Protein levels in drug-sensitive and multidrug-resistant Candida auris clinical isolates with and without amphotericin B

Two clinical isolates of the fungal pathogen Candida auris were grown in buffered RPMI medium: a drug-sensitive isolate (2431/P/16) and a multidrug-resistant isolate (462/P/14) that resists several antifungal classes. Each was sampled untreated or after 2 h with 0.5 µg/ml amphotericin B, a polyene that binds ergosterol in the fungal membrane. The study links amphotericin B resistance to a CO2-sensing pathway built around the carbonic anhydrase Nce103, which converts CO2 to bicarbonate. The sensitive isolate carries a truncating mutation in Rca1, a transcription factor that drives Nce103.

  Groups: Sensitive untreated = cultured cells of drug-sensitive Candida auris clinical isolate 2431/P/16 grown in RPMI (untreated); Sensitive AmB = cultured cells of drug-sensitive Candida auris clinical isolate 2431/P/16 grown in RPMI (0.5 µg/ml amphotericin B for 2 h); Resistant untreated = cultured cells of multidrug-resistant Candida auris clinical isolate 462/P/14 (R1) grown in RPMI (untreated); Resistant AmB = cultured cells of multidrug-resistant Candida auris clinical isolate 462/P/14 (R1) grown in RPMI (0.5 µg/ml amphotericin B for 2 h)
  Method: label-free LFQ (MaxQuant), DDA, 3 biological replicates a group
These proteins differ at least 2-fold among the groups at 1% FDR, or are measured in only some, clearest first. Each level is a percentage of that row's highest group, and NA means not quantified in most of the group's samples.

gene	accession	description	Sensitive untreated	Sensitive AmB	Resistant untreated	Resistant AmB
B9J08_001552	A0A2H0ZYT7	Arrestin_N domain-containing protein	<1	100	<1	96
B9J08_004798	A0A2H0ZGL3	Ornithine carbamoyltransferase	2	11	7	100
B9J08_001369	A0A2H1A1R7	L-ornithine N(5)-monooxygenase	100	4	76	7
B9J08_002130	A0A2H0ZWH2	Proline dehydrogenase	75	<1	100	23
B9J08_002762	A0A2H0ZKQ1	Inositol-3-phosphate synthase	5	13	43	100
B9J08_001899	A0A2H1A037	Multi drug resistance-associated protein	2	2	21	100
B9J08_000363	A0A2H1A7R2	Carbonic anhydrase	NA	7	100	96
B9J08_002171	A0A2H0ZWK7	N-acetyltransferase domain-containing protein	NA	1	NA	100
B9J08_002173	A0A2H1A0E3	Potassium/sodium efflux P-type ATPase, fungal-type	67	100	13	32
B9J08_005568	A0A2H0ZFJ2	Major facilitator superfamily (MFS) profile domain-containing protein	100	82	30	11
B9J08_002954	A0A2H0ZL64	Uncharacterized protein	85	100	13	14
B9J08_005437	A0A2H0ZF98	SCP domain-containing protein	100	38	29	13
B9J08_002878	A0A2H0ZKY4	Phenazine biosynthesis protein PhzF family	9	15	20	100
B9J08_005025	A0A2H0ZCH4	Major facilitator superfamily (MFS) profile domain-containing protein	100	60	86	17
B9J08_000849	A0A2H1A738	Uncharacterized protein	11	12	100	84
B9J08_004448	A0A2H0ZIZ8	Major facilitator superfamily (MFS) profile domain-containing protein	13	11	100	65
B9J08_003678	A0A2H0ZN44	Mitochondrial carrier protein	39	13	100	55
B9J08_002540	A0A2H0ZXL2	Opaque-phase-specific protein OP4	100	57	70	14
CDR1	A0A2H1A768	Pleiotropic ABC efflux transporter of multiple drugs CDR1	28	27	96	100
B9J08_004561	A0A2H0ZFX0	Glutamine synthetase	31	100	16	46
B9J08_000987	A0A2H1A6J7	Band 7 domain-containing protein	78	100	23	25
B9J08_004859	A0A2H0ZHX3	Peptidyl-tRNA hydrolase	12	19	32	100
B9J08_000855	A0A2H1A675	Histone H1	100	8	100	33
B9J08_000563	A0A2H1A583	CobW C-terminal domain-containing protein	100	28	93	11
B9J08_004378	A0A2H0ZIS4	Uncharacterized protein	11	100	11	27
B9J08_002250	A0A2H0ZUY6	Major facilitator superfamily (MFS) profile domain-containing protein	77	100	42	20
B9J08_003706	A0A2H0ZN92	Reverse transcriptase domain-containing protein	43	100	17	64
B9J08_002249	A0A2H0ZUY5	MFS domain-containing protein	22	22	64	100
B9J08_004984	A0A2H0ZCD2	Uncharacterized protein	32	100	18	30
B9J08_000686	A0A2H1A3Y8	Citrulline--aspartate ligase	19	49	19	100
B9J08_003722	A0A2H0ZU36	Homocitrate synthase	16	34	32	100
B9J08_002408	A0A2H0ZVH2	Oxidored_FMN domain-containing protein	36	28	100	81
B9J08_001329	A0A2H0ZZG5	CCHC-type domain-containing protein	22	100	11	24
B9J08_002968	A0A2H0ZRT9	MARVEL domain-containing protein	83	100	30	24
B9J08_003657	A0A2H0ZN50	Uncharacterized protein	32	22	100	72
B9J08_002666	A0A2H0ZKA9	Amino acid permease/ SLC12A domain-containing protein	79	100	38	12
B9J08_002366	A0A2H0ZX55	Peroxidase	55	100	6	NA
B9J08_000175	A0A2H1A778	Calcium-translocating P-type ATPase, PMCA-type	100	19	66	15
B9J08_001624	A0A2H0ZY03	Isoleucyl-tRNA synthetase	28	34	31	100
B9J08_000663	A0A2H1A6J4	Uncharacterized protein	41	12	55	100
B9J08_004496	A0A2H0ZGN1	NADP-dependent oxidoreductase domain-containing protein	38	32	92	100
B9J08_004898	A0A2H0ZC32	Major facilitator superfamily (MFS) profile domain-containing protein	18	30	24	100
B9J08_001155	A0A2H1A127	Hyphal_reg_CWP domain-containing protein	17	NA	100	NA
B9J08_001591	A0A2H0ZXV2	Glutamate decarboxylase	38	33	100	68
B9J08_002738	A0A2H0ZR44	WSC domain-containing protein	100	46	99	14
B9J08_004009	A0A2H0ZQE8	Ribonuclease Z	25	35	33	100
B9J08_003550	A0A2H0ZMT8	Uncharacterized protein	100	54	88	20
B9J08_004773	A0A2H0ZGL7	Fibronectin type-III domain-containing protein	72	19	100	69
B9J08_002359	A0A2H0ZWA8	Actin patches distal protein 1	61	100	27	15
B9J08_002243	A0A2H0ZY26	Uncharacterized protein	100	88	55	30
B9J08_003924	A0A2H0ZNU3	Ras-GAP domain-containing protein	100	76	16	14
B9J08_000512	A0A2H1A512	Thioesterase domain-containing protein	17	31	100	66
B9J08_005144	A0A2H0ZCU5	Histone H2A	100	19	80	33
B9J08_000998	A0A2H1A6K7	40S ribosomal protein S21	44	100	33	48
B9J08_003167	A0A2H0ZMP0	Aldehyde dehydrogenase domain-containing protein	56	36	100	76
B9J08_004460	A0A2H0ZK82	SH3 domain-containing protein	94	46	100	31
B9J08_001502	A0A2H1A250	bVLRF1 domain-containing protein	29	49	37	100
B9J08_000409	A0A2H1A4P4	Methylenetetrahydrofolate reductase	23	24	50	100
B9J08_001831	A0A2H0ZYK3	Uncharacterized protein	100	73	72	31
B9J08_003996	A0A2H0ZP10	Histone H2A	100	19	90	27
B9J08_005093	A0A2H0ZCP2	Sulfhydryl oxidase	100	47	93	28
B9J08_003888	A0A2H0ZNQ8	Zinc finger CHCC-type domain-containing protein	46	100	24	27
B9J08_002965	A0A2H0ZL87	Amino acid permease/ SLC12A domain-containing protein	83	100	36	39
B9J08_004688	A0A2H0ZHC5	Uncharacterized protein	63	100	25	52
B9J08_003223	A0A2H0ZLY2	Opaque-phase-specific protein OP4	100	63	76	20
B9J08_004976	A0A2H0ZCB8	Methyltransferase type 11 domain-containing protein	31	18	100	100
B9J08_002669	A0A2H0ZKB0	Phosphoenolpyruvate carboxykinase (ATP)	45	100	25	33
B9J08_001588	A0A2H0ZXX8	Cytochrome P450	100	26	81	43
B9J08_002434	A0A2H0ZVI5	Major facilitator superfamily (MFS) profile domain-containing protein	100	64	94	29
B9J08_005198	A0A2H0ZD03	RGS domain-containing protein	18	NA	100	34
ADI1	A0A2H0ZDA5	1,2-dihydroxy-3-keto-5-methylthiopentene dioxygenase	92	100	52	27
TIF6	A0A2H1A808	Eukaryotic translation initiation factor 6	42	100	27	64
B9J08_003180	A0A2H0ZLU3	Isocitrate dehydrogenase	39	46	67	100
B9J08_003612	A0A2H0ZMZ6	Acyl-CoA desaturase	100	32	83	38
B9J08_003627	A0A2H0ZN28	SHSP domain-containing protein	35	100	17	33
B9J08_001277	A0A2H1A1F2	2-isopropylmalate synthase	34	54	39	100
B9J08_001853	A0A2H0ZRQ2	Uncharacterized protein	98	100	43	47
B9J08_000587	A0A2H1A3R2	Profilin	44	100	34	44
B9J08_002971	A0A2H0ZL82	S5A_REDUCTASE domain-containing protein	69	41	100	79
B9J08_000863	A0A2H1A651	4-aminobutyrate aminotransferase	39	36	100	71
B9J08_003805	A0A2H0ZPE9	DUF866-domain-containing protein	33	100	31	44
B9J08_002831	A0A2H0ZRA6	Uncharacterized protein	100	99	46	32
B9J08_000484	A0A2H1A811	Glycine cleavage system H protein	35	100	24	27
B9J08_005422	A0A2H0ZDL9	Protein-tyrosine-phosphatase	100	42	38	19
B9J08_001311	A0A2H1A1M3	Actin-depolymerizing factor 1	44	100	33	44
B9J08_003998	A0A2H0ZQ92	Acetyl-coenzyme A synthetase	100	89	71	29
B9J08_004825	A0A2H0ZGR2	Uncharacterized protein	43	24	100	78
B9J08_005430	A0A2H0ZDM1	ABC transporter domain-containing protein	57	81	32	100
B9J08_003202	A0A2H0ZLU0	Major facilitator superfamily (MFS) profile domain-containing protein	100	87	28	NA
B9J08_001626	A0A2H0ZXY9	Transcription initiation factor TFIID subunit 2	100	20	70	39
B9J08_004957	A0A2H0ZE40	Ca2+-dependent lipid-binding protein	71	34	100	61
B9J08_004839	A0A2H0ZHU4	Protoplast secreted protein 2	82	100	35	46
B9J08_000740	A0A2H1A5U7	Glutamate dehydrogenase	36	100	37	88
B9J08_000457	A0A2H1A7X9	Uncharacterized protein	100	65	57	24
B9J08_002166	A0A2H0ZWL0	AB hydrolase-1 domain-containing protein	65	36	100	83
B9J08_005328	A0A2H0ZF06	Glucosamine 6-phosphate N-acetyltransferase	95	100	72	33
B9J08_005112	A0A2H0ZCR2	Ribonucleoside-diphosphate reductase	21	42	95	100
B9J08_001847	A0A2H0ZZQ6	Cytochrome b5 heme-binding domain-containing protein	35	100	29	57
B9J08_005329	A0A2H0ZDC4	Enoyl reductase (ER) domain-containing protein	52	35	100	72
B9J08_002690	A0A2H0ZSG5	D-ser_dehydrat domain-containing protein	80	100	36	41
B9J08_001978	A0A2H0ZW17	Uncharacterized protein	100	51	94	26
B9J08_000220	A0A2H1A7B9	DUF3533 domain-containing protein	31	51	43	100
B9J08_000049	A0A2H1A7U2	Cell wall synthesis protein KRE9	61	100	30	54
B9J08_004331	A0A2H0ZIP1	Alcohol dehydrogenase 1	100	99	40	76
B9J08_002775	A0A2H0ZR53	Uncharacterized protein	65	100	37	54
B9J08_003014	A0A2H0ZMA3	SRP40_C domain-containing protein	42	100	26	50
B9J08_005387	A0A2H0ZF57	Eukaryotic translation initiation factor 5A	58	100	35	51
B9J08_005109	A0A2H0ZEG7	Uncharacterized protein	76	40	100	75
B9J08_001125	A0A2H1A137	ABC transporter domain-containing protein	39	46	72	100
B9J08_003521	A0A2H0ZMR4	Peptide hydrolase	86	45	100	29
B9J08_005513	A0A2H0ZDV1	Alcohol acetyltransferase	37	28	29	100
B9J08_002109	A0A2H0ZWG0	Endo-1,3(4)-beta-glucanase	100	93	51	45
B9J08_001885	A0A2H0ZQD9	60S ribosomal protein L22	37	100	28	52
B9J08_001680	A0A2H0ZY46	Uncharacterized protein	100	72	68	41
B9J08_001660	A0A2H0ZY54	Amine oxidase	23	29	45	100
B9J08_003397	A0A2H0ZMH8	Alpha,alpha-trehalase	93	100	41	45
B9J08_000914	A0A2H1A6A1	Elongation factor 1-beta	48	100	36	53
B9J08_003038	A0A2H0ZLE5	AMPK1_CBM domain-containing protein	100	87	55	40
B9J08_004962	A0A2H0ZCA6	PLCXc domain-containing protein	37	36	71	100
B9J08_004991	A0A2H0ZCD8	Uncharacterized protein	49	100	41	65
B9J08_003728	A0A2H0ZNA3	Gluconokinase	66	100	47	41
B9J08_000871	A0A2H1A679	Cysteine proteinase 1, mitochondrial	66	32	86	100
B9J08_001485	A0A2H0ZZ16	Uncharacterized protein	41	92	45	100
B9J08_002761	A0A2H0ZKL3	Chitinase	100	53	91	39
B9J08_004965	A0A2H0ZFA0	Ribonucleoside-diphosphate reductase small chain	68	35	100	31
B9J08_002764	A0A2H0ZRE3	Asparaginase	91	100	38	53
B9J08_001487	A0A2H1A231	Major facilitator superfamily (MFS) profile domain-containing protein	100	73	34	34
B9J08_002404	A0A2H0ZVD4	Probable electron transfer flavoprotein subunit beta	100	29	86	43
B9J08_000449	A0A2H1A7Z2	Amino acid permease/ SLC12A domain-containing protein	71	100	39	44
B9J08_001224	A0A2H1A1B3	Flavodoxin-like domain-containing protein	95	100	58	28
B9J08_004256	A0A2H0ZIF9	DUF2470 domain-containing protein	38	44	72	100
B9J08_003500	A0A2H0ZTB1	Uncharacterized protein	40	37	100	79
B9J08_002450	A0A2H0ZXD5	NADH dehydrogenase [ubiquinone] iron-sulfur protein 8, mitochondrial	61	100	42	39
B9J08_005129	A0A2H0ZEH0	Proteasome subunit alpha type-5	48	100	41	66
B9J08_004417	A0A2H0ZIX4	4-nitrophenylphosphatase	30	35	48	100
B9J08_005231	A0A2H0ZD31	Carbamoyl-phosphate synthase (glutamine-hydrolyzing)	34	39	48	100
B9J08_005201	A0A2H0ZD01	Pyruvate carboxylase	57	42	81	100
B9J08_003276	A0A2H0ZSM6	Alpha-1,4 glucan phosphorylase	84	100	52	49
B9J08_001751	A0A2H0ZYC5	Uncharacterized protein	100	96	54	29
B9J08_004148	A0A2H0ZJ48	Uncharacterized protein	100	71	60	20
B9J08_003514	A0A2H0ZMT7	Protein MET17	100	85	74	36
B9J08_005452	A0A2H0ZDP6	Uncharacterized protein	74	30	70	100
B9J08_002373	A0A2H0ZVA1	Uncharacterized protein	26	100	28	49
B9J08_001775	A0A2H0ZYE7	Uncharacterized protein	67	100	28	21
B9J08_004540	A0A2H0ZFS7	ATP pyrophosphate-lyase	100	95	58	32
B9J08_000936	A0A2H1A6E9	LicD/FKTN/FKRP nucleotidyltransferase domain-containing protein	88	100	41	67
B9J08_000143	A0A2H1A743	Cytochrome c oxidase subunit 4, mitochondrial	57	100	39	39
B9J08_000336	A0A2H1A7M8	Uncharacterized protein	37	58	100	81
B9J08_000776	A0A2H1A6R2	AB hydrolase-1 domain-containing protein	57	34	88	100
B9J08_005368	A0A2H0ZDF7	Chaperone DnaJ	59	100	39	50
B9J08_002035	A0A2H0ZWA3	Uncharacterized protein	64	38	100	58
B9J08_003355	A0A2H0ZSW5	Autophagy-related protein 1	25	38	53	100
B9J08_004359	A0A2H0ZIR2	Pyrimidine 5-nucleotidase	47	60	62	100
B9J08_000345	A0A2H1A7P1	5-deoxynucleotidase	55	100	43	59
B9J08_005245	A0A2H0ZFX3	1,3-beta-glucanosyltransferase	94	100	50	66
B9J08_004447	A0A2H0ZJ03	Mannosyltransferase	36	34	100	34
B9J08_005498	A0A2H0ZEZ1	Alpha/beta hydrolase fold-3 domain-containing protein	70	42	100	66
B9J08_004353	A0A2H0ZIR6	Zn(2)-C6 fungal-type domain-containing protein	40	29	74	100
B9J08_000483	A0A2H1A3E8	Heat shock protein SSA1	57	100	35	59
B9J08_001633	A0A2H0ZXZ3	Gfo/Idh/MocA-like oxidoreductase N-terminal domain-containing protein	59	46	100	94
B9J08_004974	A0A2H0ZCB5	Uncharacterized protein	100	96	47	47
B9J08_000661	A0A2H1A5J9	HSF_DOMAIN domain-containing protein	73	30	100	87
BNA1	A0A2H0ZCQ0	3-hydroxyanthranilate 3,4-dioxygenase	45	94	45	100
B9J08_004887	A0A2H0ZGV1	Uncharacterized protein	NA	42	NA	100
B9J08_002759	A0A2H0ZSK5	NADH dehydrogenase (Quinone), G subunit	57	100	40	38
EFM5	A0A2H1A699	Protein-lysine N-methyltransferase EFM5	35	52	69	100
B9J08_003869	A0A2H0ZNQ6	Superoxide dismutase 1 copper chaperone	100	88	78	39
B9J08_001252	A0A2H0ZZP6	Sm domain-containing protein	98	28	100	60
B9J08_002067	A0A2H0ZWD3	Amino acid permease/ SLC12A domain-containing protein	69	100	91	39
B9J08_005332	A0A2H0ZEA3	Metallophos domain-containing protein	69	47	100	25
B9J08_001161	A0A2H1A235	Coproporphyrinogen oxidase	67	100	43	46
B9J08_002349	A0A2H0ZX67	C-22 sterol desaturase ERG5	100	80	82	49
B9J08_002231	A0A2H0ZWR9	Pyruvate decarboxylase	72	92	47	100
B9J08_003429	A0A2H0ZMK8	Ribosome biogenesis regulatory protein	84	26	100	100
B9J08_001584	A0A2H0ZXW2	Mitochondrial cytochrome c oxidase assembly factor	75	40	100	45
B9J08_000419	A0A2H1A7V5	Electron transfer flavoprotein-ubiquinone oxidoreductase	53	100	46	34
B9J08_002245	A0A2H0ZUZ4	PKS_ER domain-containing protein	69	48	100	93
B9J08_002254	A0A2H0ZUV4	Transcriptional regulator	75	100	40	64
B9J08_000685	A0A2H1A5M4	Uncharacterized protein	100	100	50	46
B9J08_001171	A0A2H1A244	PKS_ER domain-containing protein	37	100	43	82
B9J08_002835	A0A2H0ZKT6	Endoplasmic reticulum transmembrane protein	42	100	29	62
B9J08_002639	A0A2H0ZKB5	NADH dehydrogenase [ubiquinone] 1 alpha subcomplex subunit	50	100	54	38
B9J08_002453	A0A2H0ZVI8	Branched-chain-amino-acid aminotransferase	49	53	48	100
B9J08_001509	A0A2H1A268	Uncharacterized protein	56	100	41	81
B9J08_003806	A0A2H0ZPJ0	Phosducin domain-containing protein	59	100	40	44
B9J08_000908	A0A2H1A6A6	Translation machinery-associated protein 20	68	100	41	77
B9J08_000997	A0A2H1A6I4	Nucleotide-diphospho-sugar transferase	100	89	81	29
B9J08_002449	A0A2H0ZVI7	GTP cyclohydrolase-2	100	39	59	32
B9J08_004596	A0A2H0ZGU5	Crossover junction endonuclease MUS81	68	100	39	79
B9J08_005177	A0A2H0ZCY1	Phosphoglycerate mutase-like protein	53	100	40	45
B9J08_001148	A0A2H0ZZX2	Uncharacterized protein	73	100	53	34
B9J08_003402	A0A2H0ZT22	Uncharacterized protein	68	100	47	65
B9J08_005515	A0A2H0ZFG6	DNA polymerase	100	65	73	43
B9J08_003676	A0A2H0ZN61	Transcription factor IWS1	100	37	94	50
B9J08_005397	A0A2H0ZDJ1	Cytosine deaminase	36	100	37	65
B9J08_003768	A0A2H0ZNE0	Methionine aminopeptidase	51	100	43	61
B9J08_002420	A0A2H0ZVI4	Fatty acid synthase subunit alpha	76	100	57	49
B9J08_001756	A0A2H0ZZC8	Homoaconitase, mitochondrial	35	69	45	100
B9J08_005184	A0A2H0ZCY7	Peptide hydrolase	47	73	62	100
B9J08_005371	A0A2H0ZDH0	Activator of Hsp90 ATPase AHSA1-like N-terminal domain-containing protein	50	100	47	47
B9J08_005355	A0A2H0ZDF5	NADH dehydrogenase [ubiquinone] iron-sulfur protein 4, mitochondrial	68	100	54	45
B9J08_000878	A0A2H1A682	60S ribosomal protein L33-A	50	100	32	67
B9J08_001576	A0A2H0ZXU3	Phospholipase D	100	35	99	80
B9J08_000613	A0A2H1A5E4	Glutamine amidotransferase type-2 domain-containing protein	89	100	63	33
B9J08_001202	A0A2H1A194	Uncharacterized protein	55	100	39	39
B9J08_001891	A0A2H0ZYU0	NAD(P)-bd_dom domain-containing protein	63	100	49	43
B9J08_003816	A0A2H0ZU25	Serine/threonine-protein phosphatase 2A activator	94	64	100	45
B9J08_003703	A0A2H0ZP38	Sulfite efflux pump SSU1	NA	31	66	100
B9J08_004872	A0A2H0ZGT8	LYC1 C-terminal domain-containing protein	56	44	100	63
B9J08_003926	A0A2H0ZPZ4	ATP synthase subunit K, mitochondrial	68	100	43	70
B9J08_003331	A0A2H0ZM87	Ribosomal protein L16	90	40	100	80
B9J08_003300	A0A2H0ZSR2	NADH:ubiquinone oxidoreductase 30kDa subunit domain-containing protein	48	100	41	38
B9J08_002257	A0A2H0ZW13	Epimerase domain-containing protein	87	100	36	NA
B9J08_001248	A0A2H1A1I1	Uncharacterized protein	100	60	86	36
B9J08_001833	A0A2H0ZRM8	WD_REPEATS_REGION domain-containing protein	38	38	36	100
B9J08_002787	A0A2H0ZR96	DNA-directed RNA polymerase subunit	68	100	47	46
B9J08_002991	A0A2H0ZLA2	Cupin_5 domain-containing protein	100	100	43	48
B9J08_005360	A0A2H0ZDF3	AA_permease domain-containing protein	53	85	39	100
B9J08_001646	A0A2H0ZY25	Uncharacterized protein	70	100	49	44
B9J08_001889	A0A2H1A024	Mitochondrial carrier protein	65	39	100	76
B9J08_005148	A0A2H0ZCV9	Uncharacterized protein	56	33	100	79
B9J08_000700	A0A2H1A5P5	Uncharacterized protein	100	96	72	46
B9J08_002073	A0A2H0ZWC4	Histone H4	100	38	92	37
B9J08_003699	A0A2H0ZTS7	Uncharacterized protein	91	46	100	90
B9J08_002305	A0A2H0ZV61	Uncharacterized protein	60	36	86	100
B9J08_003306	A0A2H0ZM53	Glyceraldehyde-3-phosphate dehydrogenase	89	100	49	90
B9J08_002352	A0A2H0ZV91	Magnesium-dependent phosphatase-1	71	40	100	41
B9J08_003973	A0A2H0ZNZ4	Uncharacterized protein	46	100	39	44
B9J08_001422	A0A2H0ZZ73	Lipoyl synthase, mitochondrial	100	51	73	40
B9J08_004506	A0A2H0ZGP0	Protein PBDC1 homolog	65	100	48	63
B9J08_002588	A0A2H0ZK62	Protein PNS1	67	40	100	73
B9J08_000809	A0A2H1A4D9	DUF1892 domain-containing protein	58	100	44	64
B9J08_004437	A0A2H0ZIZ2	Elongation of fatty acids protein	38	37	100	76
B9J08_004192	A0A2H0ZIA3	NAD-specific glutamate dehydrogenase	74	49	100	65
B9J08_003414	A0A2H0ZMF0	Uncharacterized protein	64	41	100	83
B9J08_000717	A0A2H1A5A8	Uncharacterized protein	48	37	100	52
B9J08_003885	A0A2H0ZNR7	inositol phosphorylceramide mannosyltransferase	100	41	81	NA
B9J08_000901	A0A2H1A785	Uncharacterized protein	42	57	85	100
B9J08_002005	A0A2H0ZW79	sphinganine-1-phosphate aldolase	75	49	100	87
B9J08_001688	A0A2H0ZPU8	Uncharacterized protein	63	49	100	86
B9J08_001255	A0A2H1A1E5	Alpha-glucosidase	63	100	35	51
B9J08_005054	A0A2H0ZCK2	Delta 8-(E)-sphingolipid desaturase	87	100	66	42
B9J08_005265	A0A2H0ZD66	CFEM domain-containing protein	93	67	100	47
B9J08_004580	A0A2H0ZG17	Uncharacterized protein	79	49	100	95
B9J08_000802	A0A2H1A627	Uncharacterized protein	54	44	83	100
B9J08_004552	A0A2H0ZFV6	Type VII secretion-associated serine protease mycosin	94	48	100	77
B9J08_003416	A0A2H0ZMH0	NADH-ubiquinone oxidoreductase 49 kDa subunit, mitochondrial	62	100	51	46
B9J08_001887	A0A2H0ZQI1	5-aminolevulinate synthase	80	45	100	42
B9J08_005185	A0A2H0ZCZ1	J domain-containing protein	96	44	100	61
B9J08_004024	A0A2H0ZUE7	Nuclear transport factor 2	51	100	38	69
B9J08_000792	A0A2H1A617	Uncharacterized protein	64	36	100	59
B9J08_000367	A0A2H1A7Q6	Methylsterol monooxygenase	79	68	100	46
B9J08_001932	A0A2H0ZYW0	Uncharacterized protein	42	38	100	62
B9J08_001014	A0A2H1A6L8	Mitochondrial import inner membrane translocase subunit TIM23	79	49	100	67
B9J08_002110	A0A2H0ZPT7	Major facilitator superfamily (MFS) profile domain-containing protein	58	45	83	100
B9J08_000731	A0A2H1A5S8	GPI ethanolamine phosphate transferase 3	73	45	100	73
B9J08_000150	A0A2H1A7X4	Succinate dehydrogenase, cytochrome b556 subunit	77	100	61	40
MED5	A0A2H0ZW05	Mediator of RNA polymerase II transcription subunit 5	39	44	100	96
B9J08_005081	A0A2H0ZCN0	Autophagy-related protein	100	76	47	37
B9J08_000656	A0A2H1A5I6	Epimerase domain-containing protein	49	52	96	100
B9J08_003909	A0A2H0ZNU8	Alpha/beta hydrolase fold-3 domain-containing protein	61	43	79	100
B9J08_002469	A0A2H0ZVK9	Carbamoyl-phosphate synthase arginine-specific large chain	49	49	61	100
B9J08_003881	A0A2H0ZNP6	Amino-acid acetyltransferase, mitochondrial	45	38	100	97
B9J08_000131	A0A2H1A817	Uncharacterized protein	52	100	46	59
B9J08_004237	A0A2H0ZIH6	CS domain-containing protein	64	100	43	44
B9J08_003406	A0A2H0ZME1	Ribosomal RNA-processing protein 40	55	100	43	62
B9J08_001567	A0A2H0ZXV7	Amino acid permease	88	100	70	45
B9J08_001979	A0A2H0ZW51	DNA-directed RNA polymerases I, II, and III subunit RPABC3	45	100	48	66
B9J08_001381	A0A2H0ZZB5	Superoxide dismutase	82	100	51	41
B9J08_001102	A0A2H1A0X7	Ras-related protein RSR1	68	100	47	69
B9J08_000874	A0A2H1A660	Fumarate reductase	74	100	38	76
B9J08_002480	A0A2H0ZVP9	Uncharacterized protein	72	100	47	65
B9J08_000135	A0A2H1A736	Pre-mRNA-splicing factor 18	100	39	89	84
B9J08_002779	A0A2H0ZKN7	Ribosomal protein L14	100	45	79	62
B9J08_001376	A0A2H1A1S4	Xpo1 domain-containing protein	76	50	100	96
B9J08_002689	A0A2H0ZKD2	Succinate dehydrogenase [ubiquinone] iron-sulfur subunit, mitochondrial	77	100	66	44
B9J08_003144	A0A2H0ZML9	F-box domain-containing protein	67	100	49	62
B9J08_004661	A0A2H0ZG68	Uncharacterized protein	100	62	89	44
B9J08_004851	A0A2H0ZGS8	MI domain-containing protein	84	49	100	76
B9J08_001810	A0A2H0ZYK6	Stress response protein NST1	95	100	60	47
B9J08_001079	A0A2H1A1V4	WSC domain-containing protein	87	100	61	47
B9J08_001548	A0A2H0ZXS5	Uncharacterized protein	100	89	39	49
B9J08_000969	A0A2H1A6G1	Potassium/sodium efflux P-type ATPase, fungal-type	48	79	59	100
B9J08_003171	A0A2H0ZLR2	Metallo-beta-lactamase domain-containing protein	41	43	100	49
B9J08_001752	A0A2H0ZYF4	M20_dimer domain-containing protein	100	74	74	50
PTR_A	A0A2H0ZJA8	Peptide transporter PTR_A	88	100	NA	42
B9J08_003875	A0A2H0ZU99	Uncharacterized protein	90	100	46	48
B9J08_002184	A0A2H0ZWN8	Ubiquitin carboxyl-terminal hydrolase	48	100	49	63
B9J08_002805	A0A2H0ZKQ4	ANK_REP_REGION domain-containing protein	52	100	43	53
B9J08_002882	A0A2H0ZKZ1	Phosphatidylethanolamine-binding protein	48	100	71	82
B9J08_002264	A0A2H0ZUX4	3-oxoacyl-[acyl-carrier-protein] synthase	42	100	NA	72
B9J08_001698	A0A2H0ZPV9	Glycosyl hydrolase family 32 N-terminal domain-containing protein	92	100	63	49
B9J08_005432	A0A2H0ZDM7	Monothiol glutaredoxin-5, mitochondrial	59	100	50	56
B9J08_004001	A0A2H0ZP37	RRM domain-containing protein	79	100	49	54
B9J08_002769	A0A2H0ZSP4	S-(hydroxymethyl)glutathione dehydrogenase	58	100	45	61
B9J08_003173	A0A2H0ZLS7	Uncharacterized protein	76	49	100	64
B9J08_003305	A0A2H0ZM88	Cell division control protein 25	100	68	67	43
B9J08_003663	A0A2H0ZNZ8	Uncharacterized protein	53	45	84	100
B9J08_003786	A0A2H0ZU98	COX assembly mitochondrial protein	68	50	100	61
AAH1	A0A2H0ZCM6	Adenine deaminase	49	100	59	85
B9J08_004170	A0A2H0ZJ92	ATP-dependent RNA helicase DBP2	62	100	50	76
B9J08_003265	A0A2H0ZSM8	Phosphodiesterase	49	61	72	100
B9J08_003255	A0A2H0ZSL6	Uncharacterized protein	100	47	76	52
B9J08_004650	A0A2H0ZG87	Mannosyltransferase	100	50	100	83
B9J08_000391	A0A2H1A8Q8	DUF1279 domain-containing protein	81	48	100	92
B9J08_000328	A0A2H1A7L9	Peptide chain release factor 1	48	76	73	100
B9J08_003066	A0A2H0ZS36	Type 1 phosphatases regulator	94	100	86	48
B9J08_003027	A0A2H0ZLF6	Protein BIG1	100	50	79	58
B9J08_004781	A0A2H0ZH73	3-isopropylmalate dehydratase	49	100	54	87
B9J08_002436	A0A2H0ZVH6	Uncharacterized protein	67	100	60	48
B9J08_001643	A0A2H0ZY05	Uncharacterized protein	90	49	93	100
B9J08_001807	A0A2H0ZZJ7	CASTOR ACT domain-containing protein	72	49	54	100
ALG14	A0A2H0ZEG6	UDP-N-acetylglucosamine transferase subunit ALG14	67	50	100	65

Carbonic anhydrase was not detected in the untreated sensitive isolate, stayed low there after amphotericin B, and was high in the resistant isolate under both conditions. This matches the proposed role of the CO2-sensing pathway, and the CDR1 drug efflux pump likewise sits mainly in the resistant isolate. The two isolates are unrelated clinical strains that differ genetically in more than drug resistance, so not every difference between them bears on resistance.